Protein levels in maturing Xenopus laevis oocytes with and without Greatwall kinase depletion

Greatwall kinase inhibits the phosphatase PP2A-B55 and so supports cyclin B/CDK1-driven events in meiosis. Xenopus laevis oocytes were injected with TRIM21 mRNA and either a control antibody or an anti-Greatwall antibody, which targets Greatwall for degradation (TRIM-Away). They were then matured with progesterone and collected at germinal vesicle breakdown (GVBD) or 4 h later. Proteins were measured by DIA in the peptide flow-through left after phosphopeptide enrichment, which serves as a readout of the total proteome.

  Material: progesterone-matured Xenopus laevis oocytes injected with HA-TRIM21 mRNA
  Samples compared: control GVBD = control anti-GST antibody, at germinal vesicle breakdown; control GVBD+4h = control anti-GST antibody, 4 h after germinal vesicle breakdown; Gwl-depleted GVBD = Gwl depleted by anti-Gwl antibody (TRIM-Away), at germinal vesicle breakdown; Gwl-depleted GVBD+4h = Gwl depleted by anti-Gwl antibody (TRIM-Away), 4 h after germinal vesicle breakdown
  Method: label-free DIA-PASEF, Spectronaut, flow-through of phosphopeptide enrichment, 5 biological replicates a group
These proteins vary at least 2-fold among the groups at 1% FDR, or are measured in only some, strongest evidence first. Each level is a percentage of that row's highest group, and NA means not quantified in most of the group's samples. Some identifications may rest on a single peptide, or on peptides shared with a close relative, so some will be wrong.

Gene name,Name,control GVBD,control GVBD+4h,Gwl-depleted GVBD,Gwl-depleted GVBD+4h
patl2,Protein PAT1 homolog 2,100,13,64,21
lmo7.L,LIM domain 7 protein L homeolog isoform X18,79,42,91,100
lmo7.S,Uncharacterized protein LOC100037140 isoform X8,67,37,87,100
XELAEV_18023800mg,Ubiquitin carboxyl-terminal hydrolase,93,100,41,41
tsc1.S,Hamartin isoform X5,95,100,61,36
oxr1.S,Oxidation resistance protein 1,92,44,100,70
gnl3,Guanine nucleotide-binding protein-like 3,100,43,91,42
rbis.S,Ribosomal biogenesis factor,41,32,100,74
ccnb2,G2/mitotic-specific cyclin-B2,61,37,71,100
cpeb1-a,Cytoplasmic polyadenylation element-binding protein 1-A,69,42,100,65
ascc3.L,Activating signal cointegrator 1 complex subunit 3,100,91,36,NA
ncapd2.S,Condensin complex subunit 1,38,100,41,69
deadsouth,ATP-dependent RNA helicase DDX25,83,46,100,50
tsc2.L,Tuberin isoform X5,95,100,73,49
ktn1.L,Kinectin isoform X4,42,61,78,100
mrpl18.L,"39S ribosomal protein L18, mitochondrial",100,96,72,45
flnc.S,Filamin-C isoform X4,100,70,48,59
limch1.L,LIM and calponin homology domains-containing protein 1 isoform X1,73,49,88,100
tmsb4,Thymosin beta-4,43,74,77,100

Very few proteins differ across the four groups, so the widespread phosphorylation differences in this system do not come from changes in protein amount. Cyclin B2 peaks in Greatwall-depleted oocytes 4 h after GVBD, well above controls at that time. This fits impaired APC/C-mediated degradation. PATL2 and GNL3 are higher at GVBD than 4 h later in both conditions, which reflects stage rather than depletion.